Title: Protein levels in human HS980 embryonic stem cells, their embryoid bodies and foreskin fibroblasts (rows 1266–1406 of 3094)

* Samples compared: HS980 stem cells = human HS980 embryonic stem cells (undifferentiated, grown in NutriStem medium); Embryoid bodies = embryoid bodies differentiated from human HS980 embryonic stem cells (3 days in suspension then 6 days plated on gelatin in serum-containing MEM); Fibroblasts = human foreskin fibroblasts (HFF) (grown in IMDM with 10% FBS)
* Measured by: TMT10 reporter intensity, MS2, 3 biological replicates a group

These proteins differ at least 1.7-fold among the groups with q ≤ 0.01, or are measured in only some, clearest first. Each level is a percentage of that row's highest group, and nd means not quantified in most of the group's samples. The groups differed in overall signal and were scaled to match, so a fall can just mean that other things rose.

* CREB3L1 Cyclic AMP-responsive element-binding protein 3-like protein 1; HS980 stem cells = 36, Embryoid bodies = 52, Fibroblasts = 100
* RAB11FIP1 Rab11 family-interacting protein 1; HS980 stem cells = 46, Embryoid bodies = 100, Fibroblasts = 33
* PJA1 E3 ubiquitin-protein ligase Praja-1; HS980 stem cells = 82, Embryoid bodies = 100, Fibroblasts = 45
* ALKBH2 DNA oxidative demethylase ALKBH2; HS980 stem cells = 83, Embryoid bodies = 100, Fibroblasts = 27
* LLGL2 LLGL scribble cell polarity complex component 2; HS980 stem cells = 63, Embryoid bodies = 100, Fibroblasts = 45
* ABCB7 Iron-sulfur clusters transporter ABCB7, mitochondrial; HS980 stem cells = 100, Embryoid bodies = 61, Fibroblasts = 44
* PTPN18 Tyrosine-protein phosphatase non-receptor type 18; HS980 stem cells = 31, Embryoid bodies = 51, Fibroblasts = 100
* FASN Fatty acid synthase; HS980 stem cells = 100, Embryoid bodies = 65, Fibroblasts = 44
* TNFRSF10D Tumor necrosis factor receptor superfamily member 10D; HS980 stem cells = 37, Embryoid bodies = 38, Fibroblasts = 100
* AP1S1 AP-1 complex subunit sigma-1A; HS980 stem cells = 45, Embryoid bodies = 97, Fibroblasts = 100
* ARSA Arylsulfatase A; HS980 stem cells = 42, Embryoid bodies = 79, Fibroblasts = 100
* NEMP1 Nuclear envelope integral membrane protein 1; HS980 stem cells = 42, Embryoid bodies = 40, Fibroblasts = 100
* USP11 Ubiquitin carboxyl-terminal hydrolase 11; HS980 stem cells = 100, Embryoid bodies = 58, Fibroblasts = 45
* HSPE1 10 kDa heat shock protein, mitochondrial; HS980 stem cells = 100, Embryoid bodies = 67, Fibroblasts = 44
* DECR2 Peroxisomal 2,4-dienoyl-CoA reductase [(3E)-enoyl-CoA-producing]; HS980 stem cells = 45, Embryoid bodies = 47, Fibroblasts = 100
* RIN3 Ras and Rab interactor 3; HS980 stem cells = 39, Embryoid bodies = 100, Fibroblasts = 81
* MFGE8 Lactadherin; HS980 stem cells = 100, Embryoid bodies = 45, Fibroblasts = 79
* ABR Active breakpoint cluster region-related protein; HS980 stem cells = 45, Embryoid bodies = 75, Fibroblasts = 100
* NF2 Merlin; HS980 stem cells = 44, Embryoid bodies = 54, Fibroblasts = 100
* STK39 STE20/SPS1-related proline-alanine-rich protein kinase; HS980 stem cells = 55, Embryoid bodies = 45, Fibroblasts = 100
* PTPN6 Tyrosine-protein phosphatase non-receptor type 6; HS980 stem cells = 63, Embryoid bodies = 100, Fibroblasts = 35
* PHC1 Polyhomeotic-like protein 1; HS980 stem cells = 100, Embryoid bodies = 44, Fibroblasts = 43
* C2CD4C C2 calcium-dependent domain-containing protein 4C; HS980 stem cells = 100, Embryoid bodies = 47, Fibroblasts = 35
* RPAIN RPA-interacting protein; HS980 stem cells = 99, Embryoid bodies = 100, Fibroblasts = 43
* TBL1X F-box-like/WD repeat-containing protein TBL1X; HS980 stem cells = 45, Embryoid bodies = 100, Fibroblasts = 52
* TUBB2A Tubulin beta-2A chain; HS980 stem cells = 100, Embryoid bodies = 54, Fibroblasts = 45
* GOLGA1 Golgin subfamily A member 1; HS980 stem cells = 42, Embryoid bodies = 49, Fibroblasts = 100
* VCAN Versican core protein; HS980 stem cells = 100, Embryoid bodies = 45, Fibroblasts = 54
* MAST4 Microtubule-associated serine/threonine-protein kinase 4; HS980 stem cells = 43, Embryoid bodies = 84, Fibroblasts = 100
* PICK1 PRKCA-binding protein; HS980 stem cells = 100, Embryoid bodies = 78, Fibroblasts = 44
* RFLNB Refilin-B; HS980 stem cells = 68, Embryoid bodies = 39, Fibroblasts = 100
* TYK2 Non-receptor tyrosine-protein kinase TYK2; HS980 stem cells = 33, Embryoid bodies = 85, Fibroblasts = 100
* DYSF Dysferlin; HS980 stem cells = 51, Embryoid bodies = 100, Fibroblasts = 45
* SORT1 Sortilin; HS980 stem cells = 76, Embryoid bodies = 100, Fibroblasts = 45
* CBFA2T2 Protein CBFA2T2; HS980 stem cells = 100, Embryoid bodies = 44, Fibroblasts = 20
* DDX52 Probable ATP-dependent RNA helicase DDX52; HS980 stem cells = 100, Embryoid bodies = 65, Fibroblasts = 45
* SEC31A Protein transport protein Sec31A; HS980 stem cells = 45, Embryoid bodies = 54, Fibroblasts = 100
* LOXL3 Lysyl oxidase homolog 3; HS980 stem cells = 38, Embryoid bodies = 49, Fibroblasts = 100
* SMAD3 Mothers against decapentaplegic homolog 3; HS980 stem cells = 43, Embryoid bodies = 66, Fibroblasts = 100
* HEBP1 Heme-binding protein 1; HS980 stem cells = 44, Embryoid bodies = 97, Fibroblasts = 100
* FCHSD2 F-BAR and double SH3 domains protein 2; HS980 stem cells = 37, Embryoid bodies = 45, Fibroblasts = 100
* SLC29A1 Equilibrative nucleoside transporter 1; HS980 stem cells = 100, Embryoid bodies = 49, Fibroblasts = 44
* GGH Gamma-glutamyl hydrolase; HS980 stem cells = 44, Embryoid bodies = 100, Fibroblasts = 67
* ARRB1 Beta-arrestin-1; HS980 stem cells = 47, Embryoid bodies = 100, Fibroblasts = 41
* RPS6KA4 Ribosomal protein S6 kinase alpha-4; HS980 stem cells = 43, Embryoid bodies = 100, Fibroblasts = 84
* TTN Titin; HS980 stem cells = 39, Embryoid bodies = 70, Fibroblasts = 100
* PITRM1 Presequence protease, mitochondrial; HS980 stem cells = 46, Embryoid bodies = 47, Fibroblasts = 100
* FAR1 Fatty acyl-CoA reductase 1; HS980 stem cells = 100, Embryoid bodies = 45, Fibroblasts = 66
* SDC3 Syndecan-3; HS980 stem cells = 33, Embryoid bodies = 100, Fibroblasts = 72
* NOTCH2 Neurogenic locus notch homolog protein 2; HS980 stem cells = 46, Embryoid bodies = 50, Fibroblasts = 100
* RAB4B Ras-related protein Rab-4B; HS980 stem cells = 40, Embryoid bodies = 60, Fibroblasts = 100
* FYCO1 FYVE and coiled-coil domain-containing protein 1; HS980 stem cells = 42, Embryoid bodies = 43, Fibroblasts = 100
* PCSK9 Proprotein convertase subtilisin/kexin type 9; HS980 stem cells = 100, Embryoid bodies = 47, Fibroblasts = 36
* PPP1R13L RelA-associated inhibitor; HS980 stem cells = 45, Embryoid bodies = 100, Fibroblasts = 60
* ORC2 Origin recognition complex subunit 2; HS980 stem cells = 100, Embryoid bodies = 78, Fibroblasts = 45
* WNT5B Protein Wnt-5b; HS980 stem cells = 34, Embryoid bodies = 40, Fibroblasts = 100
* RRAS Ras-related protein R-Ras; HS980 stem cells = 45, Embryoid bodies = 54, Fibroblasts = 100
* PACS1 Phosphofurin acidic cluster sorting protein 1; HS980 stem cells = 45, Embryoid bodies = 59, Fibroblasts = 100
* ZNRF2 E3 ubiquitin-protein ligase ZNRF2; HS980 stem cells = 60, Embryoid bodies = 100, Fibroblasts = 42
* PIN4 Peptidyl-prolyl cis-trans isomerase NIMA-interacting 4; HS980 stem cells = 93, Embryoid bodies = 100, Fibroblasts = 38
* SESN3 Sestrin-3; HS980 stem cells = 39, Embryoid bodies = 100, Fibroblasts = 47
* ENTPD5 Nucleoside diphosphate phosphatase ENTPD5; HS980 stem cells = 27, Embryoid bodies = 39, Fibroblasts = 100
* ARPC5 Actin-related protein 2/3 complex subunit 5; HS980 stem cells = 44, Embryoid bodies = 64, Fibroblasts = 100
* DLX3 Homeobox protein DLX-3; HS980 stem cells = 29, Embryoid bodies = 100, Fibroblasts = 32
* TBX2 T-box transcription factor TBX2; HS980 stem cells = 47, Embryoid bodies = 42, Fibroblasts = 100
* DNA2 DNA replication ATP-dependent helicase/nuclease DNA2; HS980 stem cells = 100, Embryoid bodies = 50, Fibroblasts = 46
* BUB1 Mitotic checkpoint serine/threonine-protein kinase BUB1; HS980 stem cells = 100, Embryoid bodies = 46, Fibroblasts = 50
* AR Androgen receptor; HS980 stem cells = 97, Embryoid bodies = 22, Fibroblasts = 100
* ILRUN Protein ILRUN; HS980 stem cells = 44, Embryoid bodies = 99, Fibroblasts = 100
* SEC24D Protein transport protein Sec24D; HS980 stem cells = 51, Embryoid bodies = 46, Fibroblasts = 100
* SCPEP1 Retinoid-inducible serine carboxypeptidase; HS980 stem cells = 46, Embryoid bodies = 100, Fibroblasts = 51
* PAPPA2 Pappalysin-2; HS980 stem cells = 36, Embryoid bodies = 100, Fibroblasts = 45
* TAOK3 Serine/threonine-protein kinase TAO3; HS980 stem cells = 43, Embryoid bodies = 59, Fibroblasts = 100
* PDLIM2 PDZ and LIM domain protein 2; HS980 stem cells = 46, Embryoid bodies = 97, Fibroblasts = 100
* CUEDC1 CUE domain-containing protein 1; HS980 stem cells = 34, Embryoid bodies = 48, Fibroblasts = 100
* LTBP1 Latent-transforming growth factor beta-binding protein 1; HS980 stem cells = 44, Embryoid bodies = 100, Fibroblasts = 79
* ABCD1 ATP-binding cassette sub-family D member 1; HS980 stem cells = 45, Embryoid bodies = 72, Fibroblasts = 100
* ANGPT1 Angiopoietin-1; HS980 stem cells = 38, Embryoid bodies = 40, Fibroblasts = 100
* PGAP4 GPI-N-acetylgalactosamine transferase PGAP4; HS980 stem cells = 75, Embryoid bodies = 33, Fibroblasts = 100
* B2M Beta-2-microglobulin; HS980 stem cells = 40, Embryoid bodies = 46, Fibroblasts = 100
* DBF4 Protein DBF4 homolog A; HS980 stem cells = 100, Embryoid bodies = 54, Fibroblasts = 37
* YIF1A Protein YIF1A; HS980 stem cells = 39, Embryoid bodies = 56, Fibroblasts = 100
* CD55 Complement decay-accelerating factor; HS980 stem cells = 43, Embryoid bodies = 100, Fibroblasts = 92
* MICALL1 MICAL-like protein 1; HS980 stem cells = 45, Embryoid bodies = 100, Fibroblasts = 86
* PSAT1 Phosphoserine aminotransferase; HS980 stem cells = 100, Embryoid bodies = 46, Fibroblasts = 50
* TPM4 Tropomyosin alpha-4 chain; HS980 stem cells = 46, Embryoid bodies = 61, Fibroblasts = 100
* SEL1L Protein sel-1 homolog 1; HS980 stem cells = 46, Embryoid bodies = 56, Fibroblasts = 100
* PPT1 Palmitoyl-protein thioesterase 1; HS980 stem cells = 66, Embryoid bodies = 100, Fibroblasts = 46
* ASB1 Ankyrin repeat and SOCS box protein 1; HS980 stem cells = 51, Embryoid bodies = 41, Fibroblasts = 100
* PRKCE Protein kinase C epsilon type; HS980 stem cells = 42, Embryoid bodies = 86, Fibroblasts = 100
* RETREG2 Reticulophagy regulator 2; HS980 stem cells = 37, Embryoid bodies = 61, Fibroblasts = 100
* OIP5 Protein Mis18-beta; HS980 stem cells = 100, Embryoid bodies = 56, Fibroblasts = 40
* SYNM Synemin; HS980 stem cells = 59, Embryoid bodies = 40, Fibroblasts = 100
* ABLIM1 Actin-binding LIM protein 1; HS980 stem cells = 53, Embryoid bodies = 100, Fibroblasts = 46
* LMF2 Lipase maturation factor 2; HS980 stem cells = 46, Embryoid bodies = 55, Fibroblasts = 100
* SIGMAR1 Sigma non-opioid intracellular receptor 1; HS980 stem cells = 45, Embryoid bodies = 55, Fibroblasts = 100
* FIGNL2 Fidgetin-like protein 2; HS980 stem cells = 27, Embryoid bodies = 100, Fibroblasts = 21
* SRC Proto-oncogene tyrosine-protein kinase Src; HS980 stem cells = 46, Embryoid bodies = 100, Fibroblasts = 52
* HSPA12A Heat shock 70 kDa protein 12A; HS980 stem cells = 49, Embryoid bodies = 44, Fibroblasts = 100
* STEEP1 STING ER exit protein; HS980 stem cells = 100, Embryoid bodies = 76, Fibroblasts = 46
* H2BC5/H2BC9/H2BC18 Histone H2B type 1-D; HS980 stem cells = 92, Embryoid bodies = 100, Fibroblasts = 46
* ZNF146 Zinc finger protein OZF; HS980 stem cells = 100, Embryoid bodies = 61, Fibroblasts = 39
* CRACD Capping protein-inhibiting regulator of actin dynamics; HS980 stem cells = 38, Embryoid bodies = 100, Fibroblasts = 79
* EFNB2 Ephrin-B2; HS980 stem cells = 37, Embryoid bodies = 100, Fibroblasts = 46
* TSG101 Tumor susceptibility gene 101 protein; HS980 stem cells = 46, Embryoid bodies = 96, Fibroblasts = 100
* GYS1 Glycogen [starch] synthase, muscle; HS980 stem cells = 46, Embryoid bodies = 78, Fibroblasts = 100
* DNMBP Dynamin-binding protein; HS980 stem cells = 46, Embryoid bodies = 79, Fibroblasts = 100
* TFEB Transcription factor EB; HS980 stem cells = 31, Embryoid bodies = 46, Fibroblasts = 100
* FHIP2A FHF complex subunit HOOK interacting protein 2A; HS980 stem cells = 46, Embryoid bodies = 60, Fibroblasts = 100
* RAB11FIP4 Rab11 family-interacting protein 4; HS980 stem cells = 49, Embryoid bodies = 100, Fibroblasts = 46
* CDC20 Cell division cycle protein 20 homolog; HS980 stem cells = 100, Embryoid bodies = 45, Fibroblasts = 45
* ARRB2 Beta-arrestin-2; HS980 stem cells = 100, Embryoid bodies = 79, Fibroblasts = 46
* STX2 Syntaxin-2; HS980 stem cells = 42, Embryoid bodies = 52, Fibroblasts = 100
* PTPRF Receptor-type tyrosine-protein phosphatase F; HS980 stem cells = 46, Embryoid bodies = 100, Fibroblasts = 52
* MEST Mesoderm-specific transcript homolog protein; HS980 stem cells = 55, Embryoid bodies = 100, Fibroblasts = 37
* SVIL Supervillin; HS980 stem cells = 46, Embryoid bodies = 100, Fibroblasts = 64
* RASA1 Ras GTPase-activating protein 1; HS980 stem cells = 46, Embryoid bodies = 70, Fibroblasts = 100
* SBDS Ribosome maturation protein SBDS; HS980 stem cells = 46, Embryoid bodies = 60, Fibroblasts = 100
* TRPC4 Short transient receptor potential channel 4; HS980 stem cells = 18, Embryoid bodies = 100, Fibroblasts = 41
* QSOX1 Sulfhydryl oxidase 1; HS980 stem cells = 46, Embryoid bodies = 56, Fibroblasts = 100
* GOLIM4 Golgi integral membrane protein 4; HS980 stem cells = 54, Embryoid bodies = 46, Fibroblasts = 100
* ATF7IP Activating transcription factor 7-interacting protein 1; HS980 stem cells = 100, Embryoid bodies = 87, Fibroblasts = 46
* MORF4L1 Mortality factor 4-like protein 1; HS980 stem cells = 100, Embryoid bodies = 53, Fibroblasts = 44
* TERF1 Telomeric repeat-binding factor 1; HS980 stem cells = 100, Embryoid bodies = 51, Fibroblasts = 42
* RTKN Rhotekin; HS980 stem cells = 100, Embryoid bodies = 97, Fibroblasts = 47
* RNASEL 2-5A-dependent ribonuclease; HS980 stem cells = 43, Embryoid bodies = 56, Fibroblasts = 100
* RAI14 Ankycorbin; HS980 stem cells = 46, Embryoid bodies = 60, Fibroblasts = 100
* CHMP3 Charged multivesicular body protein 3; HS980 stem cells = 46, Embryoid bodies = 55, Fibroblasts = 100
* BICD2 Protein bicaudal D homolog 2; HS980 stem cells = 46, Embryoid bodies = 52, Fibroblasts = 100
* PDZD4 PDZ domain-containing protein 4; HS980 stem cells = 100, Embryoid bodies = 45, Fibroblasts = 48
* MTX3 Metaxin-3; HS980 stem cells = 40, Embryoid bodies = 100, Fibroblasts = 43
* MCM6 DNA replication licensing factor MCM6; HS980 stem cells = 100, Embryoid bodies = 74, Fibroblasts = 46
* ZNF503 Zinc finger protein 503; HS980 stem cells = 36, Embryoid bodies = 100, Fibroblasts = 76
* CDC26 Anaphase-promoting complex subunit CDC26; HS980 stem cells = 100, Embryoid bodies = 72, Fibroblasts = 40
* PAPOLA Poly(A) polymerase alpha; HS980 stem cells = 72, Embryoid bodies = 100, Fibroblasts = 45
* BPGM Bisphosphoglycerate mutase; HS980 stem cells = 44, Embryoid bodies = 91, Fibroblasts = 100
* MEIS1 Homeobox protein Meis1; HS980 stem cells = 34, Embryoid bodies = 100, Fibroblasts = 54
* ARHGAP28 Rho GTPase-activating protein 28; HS980 stem cells = 41, Embryoid bodies = 100, Fibroblasts = 60
* THY1 Thy-1 membrane glycoprotein; HS980 stem cells = 55, Embryoid bodies = 43, Fibroblasts = 100
* CDC123 Translation initiation factor eIF2 assembly protein; HS980 stem cells = 100, Embryoid bodies = 47, Fibroblasts = 51
* OSBPL3 Oxysterol-binding protein-related protein 3; HS980 stem cells = 46, Embryoid bodies = 52, Fibroblasts = 100